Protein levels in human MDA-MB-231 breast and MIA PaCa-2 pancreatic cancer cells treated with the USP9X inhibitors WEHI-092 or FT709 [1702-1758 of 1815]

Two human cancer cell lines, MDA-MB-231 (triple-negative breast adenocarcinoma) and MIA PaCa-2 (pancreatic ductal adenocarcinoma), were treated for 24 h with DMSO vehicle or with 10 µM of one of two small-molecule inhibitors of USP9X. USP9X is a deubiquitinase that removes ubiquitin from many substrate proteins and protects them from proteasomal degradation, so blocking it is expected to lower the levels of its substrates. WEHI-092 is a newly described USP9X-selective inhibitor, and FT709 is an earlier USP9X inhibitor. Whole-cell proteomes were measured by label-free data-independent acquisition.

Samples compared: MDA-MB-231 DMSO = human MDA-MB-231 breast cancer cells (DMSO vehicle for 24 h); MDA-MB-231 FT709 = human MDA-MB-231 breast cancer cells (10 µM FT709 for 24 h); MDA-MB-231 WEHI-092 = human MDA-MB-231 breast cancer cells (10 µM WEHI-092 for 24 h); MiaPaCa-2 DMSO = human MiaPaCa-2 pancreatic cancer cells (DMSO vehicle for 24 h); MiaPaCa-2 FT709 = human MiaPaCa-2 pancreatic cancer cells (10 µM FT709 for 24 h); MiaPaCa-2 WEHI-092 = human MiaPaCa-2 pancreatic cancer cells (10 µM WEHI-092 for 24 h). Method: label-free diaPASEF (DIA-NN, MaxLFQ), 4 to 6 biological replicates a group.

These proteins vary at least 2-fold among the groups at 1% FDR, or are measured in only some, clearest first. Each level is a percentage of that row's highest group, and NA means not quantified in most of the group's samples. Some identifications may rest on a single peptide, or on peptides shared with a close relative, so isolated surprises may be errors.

  SHB, SH2 domain-containing adapter protein B — MDA-MB-231 DMSO = 91, MDA-MB-231 FT709 = 100, MDA-MB-231 WEHI-092 = 57, MiaPaCa-2 DMSO = 44, MiaPaCa-2 FT709 = NA, MiaPaCa-2 WEHI-092 = NA
  MPP1, 55 kDa erythrocyte membrane protein — MDA-MB-231 DMSO = 100, MDA-MB-231 FT709 = 79, MDA-MB-231 WEHI-092 = 86, MiaPaCa-2 DMSO = 62, MiaPaCa-2 FT709 = 64, MiaPaCa-2 WEHI-092 = 44
  TONSL, Tonsoku-like protein — MDA-MB-231 DMSO = 94, MDA-MB-231 FT709 = 100, MDA-MB-231 WEHI-092 = 99, MiaPaCa-2 DMSO = 50, MiaPaCa-2 FT709 = 50, MiaPaCa-2 WEHI-092 = NA
  SIX4, Homeobox protein SIX4 — MDA-MB-231 DMSO = 87, MDA-MB-231 FT709 = 91, MDA-MB-231 WEHI-092 = 100, MiaPaCa-2 DMSO = 50, MiaPaCa-2 FT709 = 56, MiaPaCa-2 WEHI-092 = 54
  RAD51C, DNA repair protein RAD51 homolog 3 — MDA-MB-231 DMSO = 92, MDA-MB-231 FT709 = 100, MDA-MB-231 WEHI-092 = 74, MiaPaCa-2 DMSO = 57, MiaPaCa-2 FT709 = 45, MiaPaCa-2 WEHI-092 = 59
  EVI5L, EVI5-like protein — MDA-MB-231 DMSO = 100, MDA-MB-231 FT709 = 74, MDA-MB-231 WEHI-092 = 97, MiaPaCa-2 DMSO = 66, MiaPaCa-2 FT709 = 51, MiaPaCa-2 WEHI-092 = 50
  KLHL4, Kelch-like protein 4 — MDA-MB-231 DMSO = 56, MDA-MB-231 FT709 = 49, MDA-MB-231 WEHI-092 = 51, MiaPaCa-2 DMSO = NA, MiaPaCa-2 FT709 = 100, MiaPaCa-2 WEHI-092 = NA
  OGFOD3, 2-oxoglutarate and iron-dependent oxygenase domain-containing protein 3 — MDA-MB-231 DMSO = 81, MDA-MB-231 FT709 = 100, MDA-MB-231 WEHI-092 = 76, MiaPaCa-2 DMSO = 43, MiaPaCa-2 FT709 = NA, MiaPaCa-2 WEHI-092 = NA
  PTGFRN, Prostaglandin F2 receptor negative regulator — MDA-MB-231 DMSO = 39, MDA-MB-231 FT709 = 63, MDA-MB-231 WEHI-092 = NA, MiaPaCa-2 DMSO = 100, MiaPaCa-2 FT709 = 72, MiaPaCa-2 WEHI-092 = 95
  CDK11A, Cyclin-dependent kinase 11A — MDA-MB-231 DMSO = 46, MDA-MB-231 FT709 = 46, MDA-MB-231 WEHI-092 = 48, MiaPaCa-2 DMSO = 72, MiaPaCa-2 FT709 = 96, MiaPaCa-2 WEHI-092 = 100
  SLC36A4, Neutral amino acid uniporter 4 — MDA-MB-231 DMSO = 99, MDA-MB-231 FT709 = 100, MDA-MB-231 WEHI-092 = 71, MiaPaCa-2 DMSO = 50, MiaPaCa-2 FT709 = NA, MiaPaCa-2 WEHI-092 = NA
  DTX2, Probable E3 ubiquitin-protein ligase DTX2 — MDA-MB-231 DMSO = 92, MDA-MB-231 FT709 = 84, MDA-MB-231 WEHI-092 = 100, MiaPaCa-2 DMSO = 39, MiaPaCa-2 FT709 = 60, MiaPaCa-2 WEHI-092 = NA
  IFT22, Intraflagellar transport protein 22 homolog — MDA-MB-231 DMSO = 53, MDA-MB-231 FT709 = 47, MDA-MB-231 WEHI-092 = 63, MiaPaCa-2 DMSO = 100, MiaPaCa-2 FT709 = 81, MiaPaCa-2 WEHI-092 = 86
  CLMN, Calmin — MDA-MB-231 DMSO = 55, MDA-MB-231 FT709 = 82, MDA-MB-231 WEHI-092 = 48, MiaPaCa-2 DMSO = 100, MiaPaCa-2 FT709 = 69, MiaPaCa-2 WEHI-092 = 78
  PLA2G7, Platelet-activating factor acetylhydrolase — MDA-MB-231 DMSO = 37, MDA-MB-231 FT709 = 43, MDA-MB-231 WEHI-092 = NA, MiaPaCa-2 DMSO = 66, MiaPaCa-2 FT709 = 70, MiaPaCa-2 WEHI-092 = 100
  SGK1, Serine/threonine-protein kinase Sgk1 — MDA-MB-231 DMSO = NA, MDA-MB-231 FT709 = NA, MDA-MB-231 WEHI-092 = 46, MiaPaCa-2 DMSO = 81, MiaPaCa-2 FT709 = 100, MiaPaCa-2 WEHI-092 = 73
  CSF1, Macrophage colony-stimulating factor 1 — MDA-MB-231 DMSO = 100, MDA-MB-231 FT709 = 88, MDA-MB-231 WEHI-092 = 45, MiaPaCa-2 DMSO = 87, MiaPaCa-2 FT709 = 75, MiaPaCa-2 WEHI-092 = NA
  IGFBP4, Insulin-like growth factor-binding protein 4 — MDA-MB-231 DMSO = 100, MDA-MB-231 FT709 = 96, MDA-MB-231 WEHI-092 = 70, MiaPaCa-2 DMSO = NA, MiaPaCa-2 FT709 = NA, MiaPaCa-2 WEHI-092 = NA
  FADD, FAS-associated death domain protein — MDA-MB-231 DMSO = 100, MDA-MB-231 FT709 = 67, MDA-MB-231 WEHI-092 = 81, MiaPaCa-2 DMSO = 58, MiaPaCa-2 FT709 = 48, MiaPaCa-2 WEHI-092 = 49
  MBLAC1, Metallo-beta-lactamase domain-containing protein 1 — MDA-MB-231 DMSO = 60, MDA-MB-231 FT709 = NA, MDA-MB-231 WEHI-092 = 37, MiaPaCa-2 DMSO = 100, MiaPaCa-2 FT709 = 98, MiaPaCa-2 WEHI-092 = NA
  SLC25A25, Mitochondrial adenyl nucleotide antiporter SLC25A25 — MDA-MB-231 DMSO = 49, MDA-MB-231 FT709 = 55, MDA-MB-231 WEHI-092 = 52, MiaPaCa-2 DMSO = 61, MiaPaCa-2 FT709 = 61, MiaPaCa-2 WEHI-092 = 100
  SH3PXD2A, SH3 and PX domain-containing protein 2A — MDA-MB-231 DMSO = 100, MDA-MB-231 FT709 = 82, MDA-MB-231 WEHI-092 = 67, MiaPaCa-2 DMSO = NA, MiaPaCa-2 FT709 = 49, MiaPaCa-2 WEHI-092 = NA
  PPP1R13L, RelA-associated inhibitor — MDA-MB-231 DMSO = 100, MDA-MB-231 FT709 = 79, MDA-MB-231 WEHI-092 = 93, MiaPaCa-2 DMSO = NA, MiaPaCa-2 FT709 = NA, MiaPaCa-2 WEHI-092 = NA
  FPGS, Folylpolyglutamate synthase, mitochondrial — MDA-MB-231 DMSO = 92, MDA-MB-231 FT709 = 100, MDA-MB-231 WEHI-092 = 85, MiaPaCa-2 DMSO = 49, MiaPaCa-2 FT709 = 49, MiaPaCa-2 WEHI-092 = 57
  AGFG2, Arf-GAP domain and FG repeat-containing protein 2 — MDA-MB-231 DMSO = 87, MDA-MB-231 FT709 = 87, MDA-MB-231 WEHI-092 = 100, MiaPaCa-2 DMSO = 56, MiaPaCa-2 FT709 = 49, MiaPaCa-2 WEHI-092 = 62
  USP1, Ubiquitin carboxyl-terminal hydrolase 1 — MDA-MB-231 DMSO = 100, MDA-MB-231 FT709 = 91, MDA-MB-231 WEHI-092 = 89, MiaPaCa-2 DMSO = 59, MiaPaCa-2 FT709 = 47, MiaPaCa-2 WEHI-092 = 41
  NPAT, Protein NPAT — MDA-MB-231 DMSO = 82, MDA-MB-231 FT709 = 78, MDA-MB-231 WEHI-092 = 100, MiaPaCa-2 DMSO = 58, MiaPaCa-2 FT709 = 50, MiaPaCa-2 WEHI-092 = 74
  ACBD6, Acyl-CoA-binding domain-containing protein 6 — MDA-MB-231 DMSO = 100, MDA-MB-231 FT709 = 71, MDA-MB-231 WEHI-092 = 66, MiaPaCa-2 DMSO = 69, MiaPaCa-2 FT709 = 39, MiaPaCa-2 WEHI-092 = 63
  C2CD2L, Phospholipid transfer protein C2CD2L — MDA-MB-231 DMSO = 87, MDA-MB-231 FT709 = 81, MDA-MB-231 WEHI-092 = 100, MiaPaCa-2 DMSO = 48, MiaPaCa-2 FT709 = 51, MiaPaCa-2 WEHI-092 = 52
  EBAG9, Receptor-binding cancer antigen expressed on SiSo cells — MDA-MB-231 DMSO = 76, MDA-MB-231 FT709 = 100, MDA-MB-231 WEHI-092 = 80, MiaPaCa-2 DMSO = 70, MiaPaCa-2 FT709 = 40, MiaPaCa-2 WEHI-092 = 49
  CCDC82, Coiled-coil domain-containing protein 82 — MDA-MB-231 DMSO = 64, MDA-MB-231 FT709 = 65, MDA-MB-231 WEHI-092 = 100, MiaPaCa-2 DMSO = 39, MiaPaCa-2 FT709 = 46, MiaPaCa-2 WEHI-092 = 45
  ACTMAP, Actin maturation protease — MDA-MB-231 DMSO = 100, MDA-MB-231 FT709 = 92, MDA-MB-231 WEHI-092 = 83, MiaPaCa-2 DMSO = 54, MiaPaCa-2 FT709 = 45, MiaPaCa-2 WEHI-092 = 53
  DDR2, Discoidin domain-containing receptor 2 — MDA-MB-231 DMSO = NA, MDA-MB-231 FT709 = NA, MDA-MB-231 WEHI-092 = NA, MiaPaCa-2 DMSO = 82, MiaPaCa-2 FT709 = 90, MiaPaCa-2 WEHI-092 = 100
  PERP, p53 apoptosis effector related to PMP-22 — MDA-MB-231 DMSO = 53, MDA-MB-231 FT709 = 44, MDA-MB-231 WEHI-092 = 45, MiaPaCa-2 DMSO = 69, MiaPaCa-2 FT709 = 100, MiaPaCa-2 WEHI-092 = 86
  B4GALT4, Beta-1,4-galactosyltransferase 4 — MDA-MB-231 DMSO = 50, MDA-MB-231 FT709 = 42, MDA-MB-231 WEHI-092 = 59, MiaPaCa-2 DMSO = 86, MiaPaCa-2 FT709 = 100, MiaPaCa-2 WEHI-092 = 96
  MRM2, rRNA methyltransferase 2, mitochondrial — MDA-MB-231 DMSO = 48, MDA-MB-231 FT709 = 44, MDA-MB-231 WEHI-092 = 48, MiaPaCa-2 DMSO = 73, MiaPaCa-2 FT709 = 68, MiaPaCa-2 WEHI-092 = 100
  POU3F4, POU domain, class 3, transcription factor 4 — MDA-MB-231 DMSO = NA, MDA-MB-231 FT709 = 94, MDA-MB-231 WEHI-092 = 100, MiaPaCa-2 DMSO = 48, MiaPaCa-2 FT709 = NA, MiaPaCa-2 WEHI-092 = NA
  RGMB, Repulsive guidance molecule B — MDA-MB-231 DMSO = 59, MDA-MB-231 FT709 = 77, MDA-MB-231 WEHI-092 = 100, MiaPaCa-2 DMSO = 49, MiaPaCa-2 FT709 = 54, MiaPaCa-2 WEHI-092 = NA
  CHST7, Carbohydrate sulfotransferase 7 — MDA-MB-231 DMSO = 61, MDA-MB-231 FT709 = 50, MDA-MB-231 WEHI-092 = 40, MiaPaCa-2 DMSO = 100, MiaPaCa-2 FT709 = 92, MiaPaCa-2 WEHI-092 = 96
  PMS2P11, Putative postmeiotic segregation increased 2-like protein 11 — MDA-MB-231 DMSO = 100, MDA-MB-231 FT709 = 73, MDA-MB-231 WEHI-092 = 74, MiaPaCa-2 DMSO = 55, MiaPaCa-2 FT709 = 46, MiaPaCa-2 WEHI-092 = 49
  ORMDL1, ORM1-like protein 1 — MDA-MB-231 DMSO = 83, MDA-MB-231 FT709 = 90, MDA-MB-231 WEHI-092 = 100, MiaPaCa-2 DMSO = 43, MiaPaCa-2 FT709 = 66, MiaPaCa-2 WEHI-092 = 46
  DTX3L, E3 ubiquitin-protein ligase DTX3L — MDA-MB-231 DMSO = 72, MDA-MB-231 FT709 = 61, MDA-MB-231 WEHI-092 = NA, MiaPaCa-2 DMSO = 100, MiaPaCa-2 FT709 = 61, MiaPaCa-2 WEHI-092 = 45
  ARFRP1, ADP-ribosylation factor-related protein 1 — MDA-MB-231 DMSO = 89, MDA-MB-231 FT709 = 100, MDA-MB-231 WEHI-092 = 94, MiaPaCa-2 DMSO = 56, MiaPaCa-2 FT709 = 67, MiaPaCa-2 WEHI-092 = 49
  AP5B1, AP-5 complex subunit beta-1 — MDA-MB-231 DMSO = 65, MDA-MB-231 FT709 = 62, MDA-MB-231 WEHI-092 = 41, MiaPaCa-2 DMSO = 73, MiaPaCa-2 FT709 = 71, MiaPaCa-2 WEHI-092 = 100
  LDHAL6B, L-lactate dehydrogenase A-like 6B — MDA-MB-231 DMSO = NA, MDA-MB-231 FT709 = NA, MDA-MB-231 WEHI-092 = 50, MiaPaCa-2 DMSO = 100, MiaPaCa-2 FT709 = 44, MiaPaCa-2 WEHI-092 = NA
  KIAA0586, Protein TALPID3 — MDA-MB-231 DMSO = 100, MDA-MB-231 FT709 = NA, MDA-MB-231 WEHI-092 = 41, MiaPaCa-2 DMSO = NA, MiaPaCa-2 FT709 = NA, MiaPaCa-2 WEHI-092 = NA
  AGMAT, Guanidino acid hydrolase, mitochondrial — MDA-MB-231 DMSO = 73, MDA-MB-231 FT709 = 100, MDA-MB-231 WEHI-092 = 41, MiaPaCa-2 DMSO = NA, MiaPaCa-2 FT709 = NA, MiaPaCa-2 WEHI-092 = NA
  ZFAND5, AN1-type zinc finger protein 5 — MDA-MB-231 DMSO = 94, MDA-MB-231 FT709 = 100, MDA-MB-231 WEHI-092 = 98, MiaPaCa-2 DMSO = 55, MiaPaCa-2 FT709 = NA, MiaPaCa-2 WEHI-092 = 47
  RRP7BP/RRP7A, Putative ribosomal RNA-processing protein 7 homolog B — MDA-MB-231 DMSO = 50, MDA-MB-231 FT709 = 59, MDA-MB-231 WEHI-092 = 70, MiaPaCa-2 DMSO = 79, MiaPaCa-2 FT709 = 69, MiaPaCa-2 WEHI-092 = 100
  IL17RA, Interleukin-17 receptor A — MDA-MB-231 DMSO = 48, MDA-MB-231 FT709 = 73, MDA-MB-231 WEHI-092 = 65, MiaPaCa-2 DMSO = 88, MiaPaCa-2 FT709 = 100, MiaPaCa-2 WEHI-092 = 97
  ARSB, Arylsulfatase B — MDA-MB-231 DMSO = 85, MDA-MB-231 FT709 = 100, MDA-MB-231 WEHI-092 = 99, MiaPaCa-2 DMSO = 55, MiaPaCa-2 FT709 = 49, MiaPaCa-2 WEHI-092 = NA
  RFTN1, Raftlin — MDA-MB-231 DMSO = 96, MDA-MB-231 FT709 = 100, MDA-MB-231 WEHI-092 = 85, MiaPaCa-2 DMSO = NA, MiaPaCa-2 FT709 = NA, MiaPaCa-2 WEHI-092 = NA
  CLU, Clusterin — MDA-MB-231 DMSO = 49, MDA-MB-231 FT709 = 51, MDA-MB-231 WEHI-092 = 49, MiaPaCa-2 DMSO = 89, MiaPaCa-2 FT709 = 97, MiaPaCa-2 WEHI-092 = 100
  ING5, Inhibitor of growth protein 5 — MDA-MB-231 DMSO = 100, MDA-MB-231 FT709 = 95, MDA-MB-231 WEHI-092 = 96, MiaPaCa-2 DMSO = 71, MiaPaCa-2 FT709 = 48, MiaPaCa-2 WEHI-092 = 84
  LMBRD1, Lysosomal cobalamin transport escort protein LMBD1 — MDA-MB-231 DMSO = 68, MDA-MB-231 FT709 = 49, MDA-MB-231 WEHI-092 = 70, MiaPaCa-2 DMSO = 90, MiaPaCa-2 FT709 = 85, MiaPaCa-2 WEHI-092 = 100
  SLC25A21, Mitochondrial 2-oxodicarboxylate carrier — MDA-MB-231 DMSO = 85, MDA-MB-231 FT709 = 100, MDA-MB-231 WEHI-092 = 72, MiaPaCa-2 DMSO = 44, MiaPaCa-2 FT709 = 59, MiaPaCa-2 WEHI-092 = NA
  NABP1, SOSS complex subunit B2 — MDA-MB-231 DMSO = 81, MDA-MB-231 FT709 = 80, MDA-MB-231 WEHI-092 = 100, MiaPaCa-2 DMSO = 50, MiaPaCa-2 FT709 = 57, MiaPaCa-2 WEHI-092 = 64